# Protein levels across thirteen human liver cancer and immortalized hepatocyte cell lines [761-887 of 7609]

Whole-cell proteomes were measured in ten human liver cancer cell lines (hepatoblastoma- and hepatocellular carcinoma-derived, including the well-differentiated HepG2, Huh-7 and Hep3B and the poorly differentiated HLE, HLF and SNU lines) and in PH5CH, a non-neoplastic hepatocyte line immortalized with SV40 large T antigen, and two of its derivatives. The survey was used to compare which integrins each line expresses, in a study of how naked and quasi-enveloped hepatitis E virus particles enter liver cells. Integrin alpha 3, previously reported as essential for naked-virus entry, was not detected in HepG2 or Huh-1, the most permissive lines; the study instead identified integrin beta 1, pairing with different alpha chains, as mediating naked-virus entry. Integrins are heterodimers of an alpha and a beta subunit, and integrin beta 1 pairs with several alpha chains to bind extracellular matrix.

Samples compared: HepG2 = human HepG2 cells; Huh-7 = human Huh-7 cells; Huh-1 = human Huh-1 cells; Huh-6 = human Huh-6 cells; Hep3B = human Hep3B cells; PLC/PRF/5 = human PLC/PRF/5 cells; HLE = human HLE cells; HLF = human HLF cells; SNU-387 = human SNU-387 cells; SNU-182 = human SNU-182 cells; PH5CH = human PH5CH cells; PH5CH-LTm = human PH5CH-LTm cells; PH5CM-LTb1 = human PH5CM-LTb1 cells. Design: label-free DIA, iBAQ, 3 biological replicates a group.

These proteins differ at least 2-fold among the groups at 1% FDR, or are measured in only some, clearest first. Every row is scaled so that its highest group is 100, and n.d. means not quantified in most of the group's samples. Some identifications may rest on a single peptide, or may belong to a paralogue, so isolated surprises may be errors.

| symbol | name | HepG2 | Huh-7 | Huh-1 | Huh-6 | Hep3B | PLC/PRF/5 | HLE | HLF | SNU-387 | SNU-182 | PH5CH | PH5CH-LTm | PH5CM-LTb1 |
| --- | --- | --- | --- | --- | --- | --- | --- | --- | --- | --- | --- | --- | --- | --- |
| ST6GAL1 | Beta-galactoside alpha-2,6-sialyltransferase 1 | 77 | 100 | 29 | n.d. | 47 | n.d. | n.d. | 2 | 3 | n.d. | n.d. | n.d. | n.d. |
| CDC20 | Cell division cycle protein 20 homolog | 11 | 38 | 42 | 85 | 38 | 19 | 57 | 67 | 40 | 12 | 68 | 91 | 100 |
| SERPING1 | Plasma protease C1 inhibitor | 8 | 100 | 2 | 3 | 8 | 40 | 3 | 3 | 21 | 9 | 19 | 8 | 25 |
| ADGRE5 | Adhesion G protein-coupled receptor E5 | 2 | 15 | 24 | 14 | 6 | 23 | 3 | n.d. | 100 | 8 | 29 | 21 | 29 |
| ARL6IP5 | PRA1 family protein 3 | 21 | 10 | 26 | 11 | 19 | 17 | 43 | 40 | 100 | 30 | 22 | 20 | 16 |
| NFIA | Nuclear factor 1 A-type | 12 | n.d. | 26 | 5 | 18 | 4 | 16 | 21 | 100 | 30 | 28 | 59 | 54 |
| LLGL2 | LLGL scribble cell polarity complex component 2 | 72 | 29 | 33 | 64 | 39 | 100 | 6 | 2 | 12 | 38 | 18 | 3 | 17 |
| CARD19 | Caspase recruitment domain-containing protein 19 | 25 | 3 | 8 | 11 | 2 | 8 | 47 | 22 | 100 | 16 | 16 | 14 | 14 |
| PDIA5 | Protein disulfide-isomerase A5 | 100 | 89 | 20 | 73 | 50 | 87 | 16 | 16 | 64 | 37 | 23 | 19 | 18 |
| LMCD1 | LIM and cysteine-rich domains protein 1 | 17 | 28 | 25 | 8 | 50 | 49 | 40 | 34 | 100 | 77 | 26 | 15 | 16 |
| PSME2 | Proteasome activator complex subunit 2 | 100 | 49 | 64 | 10 | 28 | 33 | 31 | 47 | 59 | 7 | 39 | 49 | 49 |
| STK26 | Serine/threonine-protein kinase 26 | 41 | 70 | 71 | 100 | 68 | 20 | 76 | 14 | 7 | 61 | 3 | <1 | n.d. |
| NIPSNAP2 | Protein NipSnap homolog 2 | 78 | 15 | 7 | 28 | 78 | 66 | 52 | 54 | 59 | 100 | 51 | 49 | 34 |
| ETHE1 | Persulfide dioxygenase ETHE1, mitochondrial | 50 | 17 | 25 | 39 | 13 | 100 | 21 | 22 | 46 | 46 | 17 | 18 | 17 |
| MGMT | Methylated-DNA--protein-cysteine methyltransferase | 29 | 22 | 96 | 100 | 20 | 23 | 18 | 18 | 4 | 34 | 30 | 27 | 24 |
| CLDN1 | Claudin-1 | 26 | 84 | 20 | n.d. | 100 | 33 | 10 | 7 | 7 | 7 | 2 | 3 | 8 |
| COMT | Catechol O-methyltransferase | 16 | 3 | 4 | 3 | 9 | 9 | 4 | 10 | 3 | 100 | 4 | 4 | 2 |
| ALPP | Alkaline phosphatase, placental type | n.d. | n.d. | n.d. | 19 | 1 | n.d. | <1 | <1 | n.d. | 4 | 15 | 24 | 100 |
| H1-0 | Histone H1.0 | 100 | 7 | 11 | 31 | 20 | 6 | 3 | 9 | 23 | 6 | 23 | 32 | 45 |
| PPT2 | Lysosomal thioesterase PPT2 | 14 | 22 | 7 | 100 | 11 | 15 | 3 | 6 | 4 | 26 | 21 | 10 | 14 |
| APLP2 | Amyloid beta precursor like protein 2 | 94 | 93 | 44 | 65 | 21 | 100 | 40 | 59 | 14 | 24 | 12 | 8 | 11 |
| VWA8 | von Willebrand factor A domain-containing protein 8 | 100 | 36 | 53 | 36 | 47 | 48 | 5 | 6 | 26 | 50 | 45 | 46 | 50 |
| CAV2 | Caveolin-2 | n.d. | 2 | 7 | n.d. | 2 | 1 | 78 | 45 | 100 | 35 | 28 | 24 | 23 |
| CRABP2 | Cellular retinoic acid-binding protein 2 | n.d. | n.d. | n.d. | 20 | n.d. | n.d. | n.d. | n.d. | 5 | 100 | 6 | 3 | 2 |
| DGLUCY | D-glutamate cyclase, mitochondrial | 100 | 4 | n.d. | 47 | 5 | n.d. | 24 | 13 | 34 | 94 | 35 | 21 | 24 |
| MAP1LC3A | Microtubule-associated protein 1 light chain 3 alpha | 21 | 54 | 8 | 17 | 9 | 26 | 48 | 58 | 41 | 100 | 36 | 57 | 42 |
| ARID3B | AT-rich interactive domain-containing protein 3B | 15 | 74 | 11 | 100 | 35 | 26 | 3 | 4 | n.d. | 20 | n.d. | n.d. | n.d. |
| PDE3A | cGMP-inhibited 3',5'-cyclic phosphodiesterase 3A | n.d. | 100 | <1 | n.d. | 3 | 37 | n.d. | n.d. | n.d. | n.d. | n.d. | n.d. | n.d. |
| ENDOG | Endonuclease G, mitochondrial | 44 | 69 | 53 | 38 | 100 | 26 | 31 | 29 | 6 | 42 | 21 | 31 | 32 |
| DCTPP1 | dCTP pyrophosphatase 1 | 39 | 18 | 12 | 12 | <1 | 11 | 100 | 15 | 40 | 46 | 89 | 76 | 64 |
| CD276 | CD276 antigen | 16 | 71 | 26 | 100 | 34 | 22 | n.d. | 2 | 83 | 22 | 25 | 21 | 21 |
| MYL6 | Myosin light polypeptide 6 | 4 | 23 | 7 | 9 | 10 | 5 | 28 | 16 | 100 | 35 | 41 | 42 | 39 |
| PIK3AP1 | Phosphoinositide 3-kinase adapter protein 1 | n.d. | 100 | 48 | 1 | 85 | 62 | 2 | 1 | n.d. | 8 | 1 | 3 | 2 |
| CGN | Cingulin | 20 | 70 | 47 | 100 | 71 | 63 | 41 | 32 | <1 | 25 | 31 | 6 | 21 |
| TST | Thiosulfate sulfurtransferase | 59 | 34 | 92 | 17 | 67 | 100 | 3 | 10 | 28 | 17 | 16 | 16 | 8 |
| TEP1 | Telomerase protein component 1 | 16 | 7 | 28 | 5 | 4 | 15 | 70 | 100 | 50 | 15 | 12 | 2 | 5 |
| SHROOM1 | Protein Shroom1 | 22 | 15 | 100 | 2 | 37 | 16 | 11 | 5 | 33 | 13 | 18 | 21 | 26 |
| NT5DC1 | 5'-nucleotidase domain-containing protein 1 | 41 | 63 | 72 | 48 | 51 | 100 | 46 | 51 | 71 | 11 | 19 | 15 | 15 |
| PGK1 | Phosphoglycerate kinase 1 | 33 | 13 | 58 | 31 | 24 | 92 | 42 | 35 | 100 | 46 | 37 | 40 | 39 |
| SPATS2L | SPATS2-like protein | 86 | 100 | 53 | 91 | 81 | 11 | 31 | 34 | 73 | 30 | 28 | 24 | 25 |
| MVB12B | Multivesicular body subunit 12B | 78 | 83 | 4 | 43 | 100 | 10 | 2 | n.d. | n.d. | 47 | 5 | 4 | 26 |
| MACF1 | Microtubule-actin cross-linking factor 1, isoforms 1/2/3/4/5 | 23 | 23 | 14 | 37 | 35 | 26 | 100 | 99 | 56 | 28 | 22 | 27 | 25 |
| SUMF2 | Inactive C-alpha-formylglycine-generating enzyme 2 | 22 | 40 | 41 | 60 | 86 | 89 | 61 | 81 | 100 | 55 | 26 | 19 | 10 |
| IRF2BPL | Probable E3 ubiquitin-protein ligase IRF2BPL | 32 | 19 | 3 | 16 | 9 | 15 | 100 | 68 | 70 | 31 | 25 | 33 | 43 |
| UBE2L3 | Ubiquitin-conjugating enzyme E2 L3 | 12 | 23 | 13 | 17 | 17 | 18 | 19 | 18 | 14 | 100 | 13 | 9 | 8 |
| UPP1 | Uridine phosphorylase 1 | 10 | 2 | 11 | 21 | 13 | 37 | 100 | 38 | 90 | 8 | 11 | 8 | 6 |
| GULP1 | PTB domain-containing engulfment adapter protein 1 | n.d. | 100 | 50 | 9 | 21 | 44 | 33 | 35 | 3 | 50 | 22 | 38 | 25 |
| RAB22A | Ras-related protein Rab-22A | 30 | 25 | 68 | 46 | 10 | 60 | 59 | 52 | 100 | 87 | 61 | 52 | 63 |
| GPI | Glucose-6-phosphate isomerase | 30 | 22 | 100 | 15 | 21 | 67 | 19 | 22 | 41 | 33 | 27 | 34 | 31 |
| FAM3C | Protein FAM3C | 9 | 24 | 8 | 14 | 5 | 15 | 12 | 8 | 100 | 32 | 16 | 11 | 7 |
| CPQ | Carboxypeptidase Q | 100 | 51 | 31 | 40 | 21 | 8 | 3 | 4 | 40 | 59 | 11 | 4 | 7 |
| EHHADH | Peroxisomal bifunctional enzyme | 100 | 59 | 12 | 62 | 34 | 18 | 7 | 3 | 11 | 12 | 13 | 11 | 16 |
| RAD51AP1 | RAD51-associated protein 1 | 16 | 77 | 56 | 51 | 57 | 27 | 100 | 81 | 17 | 2 | 54 | 69 | 70 |
| SESTD1 | SEC14 domain and spectrin repeat-containing protein 1 | 72 | 64 | 32 | 60 | 100 | 65 | 21 | 35 | 19 | 49 | 12 | 2 | 14 |
| NUMA1 | Nuclear mitotic apparatus protein 1 | 18 | 17 | 25 | 15 | 12 | 17 | 32 | 27 | 100 | 17 | 20 | 21 | 17 |
| MAP2K3 | Dual specificity mitogen-activated protein kinase kinase 3 | 31 | 7 | 38 | 20 | 22 | 27 | 67 | 100 | 13 | 47 | 30 | 39 | 42 |
| STS | Steryl-sulfatase | <1 | 2 | n.d. | 100 | n.d. | 10 | 8 | n.d. | n.d. | n.d. | 3 | n.d. | 3 |
| CDK6 | Cyclin-dependent kinase 6 | 36 | 13 | 22 | 100 | 74 | 9 | 23 | 30 | 32 | 29 | 25 | 22 | 17 |
| TBC1D4 | TBC1 domain family member 4 | 100 | 28 | 15 | 4 | 24 | 25 | 5 | 4 | 55 | 33 | 17 | 20 | 22 |
| TOM1 | Target of Myb1 membrane trafficking protein | 34 | 42 | 16 | 36 | 100 | 15 | 17 | 21 | 47 | 27 | 15 | 10 | 9 |
| QNG1 | Queuosine 5'-phosphate N-glycosylase/hydrolase | 100 | 71 | 51 | 70 | 84 | 70 | 32 | 48 | 70 | 7 | 54 | 63 | 74 |
| DHRS4 | Dehydrogenase/reductase SDR family member 4 | 100 | 50 | 24 | 7 | 6 | 24 | 37 | 39 | 54 | 46 | 6 | 6 | 7 |
| CRB2 | Protein crumbs homolog 2 | n.d. | 28 | n.d. | <1 | n.d. | n.d. | n.d. | n.d. | n.d. | 100 | 27 | n.d. | n.d. |
| SYAP1 | Synapse-associated protein 1 | 5 | 31 | 6 | 9 | 10 | 26 | 26 | 16 | 41 | 100 | 22 | 23 | 19 |
| CSTB | Cystatin-B | 17 | 15 | 20 | 34 | 33 | 100 | 40 | 43 | 26 | 49 | 27 | 12 | 16 |
| MICAL3 | [F-actin]-monooxygenase MICAL3 | 24 | 84 | 43 | 52 | 74 | 8 | 99 | 100 | 51 | 48 | 67 | 50 | 49 |
| LGALS4 | Galectin-4 | <1 | n.d. | 100 | n.d. | n.d. | n.d. | <1 | n.d. | n.d. | <1 | <1 | n.d. | <1 |
| YBX3 | Y-box-binding protein 3 | 54 | 33 | 7 | 100 | 33 | 40 | 70 | 68 | 55 | 35 | 70 | 61 | 61 |
| RGS10 | Regulator of G-protein signaling 10 | 13 | 10 | 2 | 56 | 33 | 20 | 100 | 49 | 43 | 26 | 100 | 89 | 75 |
| ERO1A | ERO1-like protein alpha | 36 | 21 | 46 | 29 | 53 | 100 | 23 | 27 | 46 | 30 | 12 | 12 | 12 |
| NTS | Neurotensin/neuromedin N | n.d. | <1 | n.d. | n.d. | 21 | 100 | n.d. | n.d. | n.d. | n.d. | n.d. | n.d. | n.d. |
| AP1G2 | AP-1 complex subunit gamma-like 2 | 100 | 23 | 18 | 48 | 92 | 25 | 5 | n.d. | 16 | 18 | 70 | 49 | 73 |
| COL2A1 | Collagen alpha-1(II) chain | n.d. | 33 | n.d. | 78 | <1 | n.d. | n.d. | <1 | 6 | 100 | 2 | 1 | <1 |
| GDA | Guanine deaminase | n.d. | 22 | 100 | 9 | 23 | 15 | <1 | n.d. | n.d. | n.d. | 3 | 4 | 9 |
| COL6A2 | Collagen alpha-2(VI) chain | 8 | 12 | 5 | 2 | 1 | n.d. | 16 | 25 | 100 | 42 | 19 | 11 | 3 |
| CMTM7 | CKLF-like MARVEL transmembrane domain-containing protein 7 | 8 | 12 | 7 | 17 | 5 | 3 | 2 | 2 | 100 | 5 | 5 | 12 | 14 |
| BIN1 | Myc box-dependent-interacting protein 1 | 2 | 100 | 49 | 50 | 10 | 75 | 12 | 15 | 58 | 36 | 42 | 35 | 34 |
| TXNRD1 | Thioredoxin reductase 1, cytoplasmic | 13 | 19 | 100 | 23 | 8 | 23 | 12 | 14 | 29 | 14 | 13 | 11 | 15 |
| EIF1AX | Eukaryotic translation initiation factor 1A, X-chromosomal | 12 | 23 | 13 | 16 | 10 | 29 | 19 | 17 | 15 | 100 | 14 | 16 | 18 |
| HGD | Homogentisate 1,2-dioxygenase | 62 | 100 | 93 | 14 | 28 | 89 | n.d. | n.d. | 2 | n.d. | n.d. | n.d. | <1 |
| EHBP1 | EH domain-binding protein 1 | 100 | 39 | 16 | 95 | 34 | 85 | 24 | 24 | 37 | 40 | 19 | 18 | 10 |
| UBASH3A | Ubiquitin-associated and SH3 domain-containing protein A | 4 | 4 | 3 | 11 | 11 | 4 | 100 | 46 | n.d. | 2 | 14 | n.d. | 2 |
| ANKRD50 | Ankyrin repeat domain-containing protein 50 | 13 | 22 | 2 | 4 | 25 | 11 | 40 | 39 | 18 | 100 | 85 | 40 | 32 |
| TGFBI | Transforming growth factor-beta-induced protein ig-h3 | 5 | 14 | 4 | <1 | 8 | 5 | 15 | 2 | 100 | 59 | 4 | 6 | 6 |
| NT5DC3 | 5'-nucleotidase domain-containing protein 3 | 48 | 30 | 8 | 25 | 10 | 31 | 13 | 12 | 100 | 53 | 30 | 20 | 27 |
| TANC1 | Protein TANC1 | 5 | 59 | 43 | 33 | 26 | 31 | 3 | 2 | 100 | 55 | 62 | 38 | 56 |
| EML1 | Echinoderm microtubule-associated protein-like 1 | 16 | 56 | 21 | 5 | 8 | 72 | 100 | 95 | 34 | 26 | 6 | 4 | 24 |
| ITGB1 | Integrin beta-1 | 13 | 35 | 8 | 17 | 27 | 33 | 68 | 45 | 100 | 19 | 68 | 76 | 76 |
| FLVCR1 | Choline/ethanolamine transporter FLVCR1 | 24 | 75 | 89 | 36 | 42 | 100 | 16 | 17 | 4 | 23 | 15 | 22 | 18 |
| PREX1 | Phosphatidylinositol 3,4,5-trisphosphate-dependent Rac exchanger 1 protein | n.d. | n.d. | n.d. | n.d. | n.d. | <1 | 100 | 98 | 26 | 8 | 3 | 4 | n.d. |
| ACOX1 | Peroxisomal acyl-coenzyme A oxidase 1 | 100 | 53 | 19 | 8 | 64 | 91 | 23 | 23 | 32 | 29 | 17 | 8 | 9 |
| IVNS1ABP | Influenza virus NS1A-binding protein | 19 | 17 | 10 | 9 | 24 | 13 | 16 | 17 | 5 | 100 | 42 | 33 | 23 |
| NMRAL1 | NmrA-like family domain-containing protein 1 | 31 | 11 | 5 | n.d. | 51 | 28 | 96 | 100 | 73 | 49 | 50 | 44 | 31 |
| NIBAN2 | Protein Niban 2 | 15 | 14 | 21 | 17 | 13 | 13 | 40 | 46 | 100 | 26 | 34 | 40 | 36 |
| ALDH3A1 | Aldehyde dehydrogenase, dimeric NADP-preferring | n.d. | n.d. | 100 | n.d. | <1 | n.d. | <1 | n.d. | 29 | n.d. | <1 | n.d. | n.d. |
| IMPDH1 | Inosine-5'-monophosphate dehydrogenase 1 | 29 | 34 | 100 | 41 | 18 | 14 | 10 | 7 | 40 | 28 | 54 | 37 | 35 |
| ARL6IP6 | ADP-ribosylation factor-like protein 6-interacting protein 6 | 35 | 21 | 8 | 18 | 31 | 14 | 44 | 47 | 100 | 8 | 30 | 31 | 29 |
| DNAJC15 | DnaJ homolog subfamily C member 15 | 1 | 21 | <1 | n.d. | n.d. | 1 | 23 | 23 | <1 | n.d. | 64 | 100 | 85 |
| SPINT1 | Kunitz-type protease inhibitor 1 | <1 | 6 | n.d. | 100 | 56 | n.d. | n.d. | n.d. | n.d. | 17 | 1 | n.d. | <1 |
| GDI1 | Rab GDP dissociation inhibitor alpha | 19 | 24 | 31 | 46 | 17 | 46 | 69 | 65 | 80 | 100 | 48 | 37 | 40 |
| SEPTIN5 | Septin-5 | n.d. | <1 | n.d. | n.d. | 2 | n.d. | <1 | <1 | n.d. | 100 | <1 | n.d. | n.d. |
| TP53I3 | Quinone oxidoreductase PIG3 | 39 | 27 | 100 | 94 | 27 | 55 | 62 | 73 | 34 | 32 | 20 | 20 | 14 |
| CUTC | Copper homeostasis protein cutC homolog | 28 | 15 | 45 | 21 | 17 | 100 | 40 | 56 | 31 | 7 | 13 | 15 | 13 |
| TMEM109 | Voltage-gated monoatomic cation channel TMEM109 | 10 | 100 | 41 | 40 | 82 | 50 | 56 | 55 | 100 | 96 | 94 | 84 | 68 |
| HHIP | Hedgehog-interacting protein | n.d. | n.d. | n.d. | n.d. | <1 | n.d. | n.d. | n.d. | n.d. | 4 | 31 | 75 | 100 |
| CYP24A1 | 1,25-dihydroxyvitamin D(3) 24-hydroxylase, mitochondrial | 22 | 6 | 17 | 7 | 8 | 100 | 6 | 7 | 6 | 8 | 11 | 12 | 18 |
| UAP1L1 | UDP-N-acetylhexosamine pyrophosphorylase-like protein 1 | 47 | 72 | 77 | 66 | 100 | 61 | 20 | 18 | 36 | 11 | 16 | 10 | 14 |
| GNG5 | Guanine nucleotide-binding protein G(I)/G(S)/G(O) subunit gamma-5 | 86 | 100 | 58 | 77 | 52 | 96 | 35 | 48 | 4 | 8 | 6 | n.d. | n.d. |
| CPA4 | Carboxypeptidase A4 | n.d. | n.d. | n.d. | n.d. | n.d. | n.d. | 83 | 100 | 5 | 14 | 17 | 23 | 25 |
| EPHB2 | Ephrin type-B receptor 2 | 1 | 2 | 2 | 51 | 2 | 2 | 100 | 56 | 33 | 49 | 19 | 18 | 14 |
| CENPB | Major centromere autoantigen B | 25 | 16 | 22 | 25 | 20 | 6 | 46 | 55 | 50 | 10 | 56 | 100 | 90 |
| CALU | Calumenin | 16 | 30 | 6 | 23 | 16 | 13 | 17 | 11 | 100 | 31 | 25 | 26 | 23 |
| DHRS7B | Dehydrogenase/reductase SDR family member 7B | 24 | 10 | 42 | 23 | 36 | 13 | 14 | 17 | 10 | 100 | 29 | 32 | 46 |
| CDH2 | Cadherin-2 | 33 | 12 | 21 | 87 | 22 | 3 | 12 | 32 | 100 | 46 | 63 | 48 | 53 |
| DPYD | Dihydropyrimidine dehydrogenase [NADP(+)] | <1 | 4 | n.d. | <1 | 2 | 1 | 4 | 2 | 100 | 2 | 2 | 2 | <1 |
| NQO2 | Ribosyldihydronicotinamide dehydrogenase [quinone] | 9 | <1 | 30 | 9 | 5 | 100 | <1 | 2 | 15 | 2 | 9 | 10 | 10 |
| MRM3 | rRNA methyltransferase 3, mitochondrial | 32 | 21 | 39 | 41 | 40 | 29 | 25 | 50 | 14 | 7 | 48 | 79 | 100 |
| PSIP1 | PC4 and SFRS1-interacting protein | 30 | 41 | 10 | 28 | 58 | 18 | 40 | 57 | 45 | 62 | 76 | 87 | 100 |
| CTSD | Cathepsin D | 27 | 20 | 18 | 45 | 40 | 27 | 16 | 18 | 100 | 26 | 14 | 19 | 18 |
| DDX53 | Probable ATP-dependent RNA helicase DDX53 | <1 | n.d. | n.d. | <1 | n.d. | 100 | n.d. | <1 | n.d. | 30 | n.d. | n.d. | n.d. |
| UGGT1 | UDP-glucose:glycoprotein glucosyltransferase 1 | 87 | 55 | 23 | 36 | 52 | 100 | 15 | 17 | 58 | 49 | 28 | 25 | 23 |
| CEBPB | CCAAT/enhancer-binding protein beta | 66 | 9 | 68 | 19 | 3 | 100 | 67 | 46 | 65 | 88 | 55 | 67 | 37 |
| CC2D1A | Coiled-coil and C2 domain-containing protein 1A | 12 | 22 | 33 | 30 | 21 | 28 | 24 | 25 | 28 | 39 | 53 | 71 | 100 |
| SMURF2 | E3 ubiquitin-protein ligase SMURF2 | 47 | n.d. | 32 | n.d. | 4 | 6 | 93 | 100 | 39 | 3 | 48 | 43 | 46 |
| TCAF1 | TRPM8 channel-associated factor 1 | 35 | 87 | 47 | 100 | 59 | 16 | 9 | 15 | 14 | 8 | 12 | 15 | 14 |
| NMT2 | Glycylpeptide N-tetradecanoyltransferase 2 | 24 | 10 | 12 | 12 | 5 | 21 | 43 | 36 | 100 | 17 | 46 | 39 | 42 |
| SDCBP | Syntenin-1 | 14 | 35 | 22 | 10 | 16 | 24 | 24 | 23 | 29 | 32 | 78 | 95 | 100 |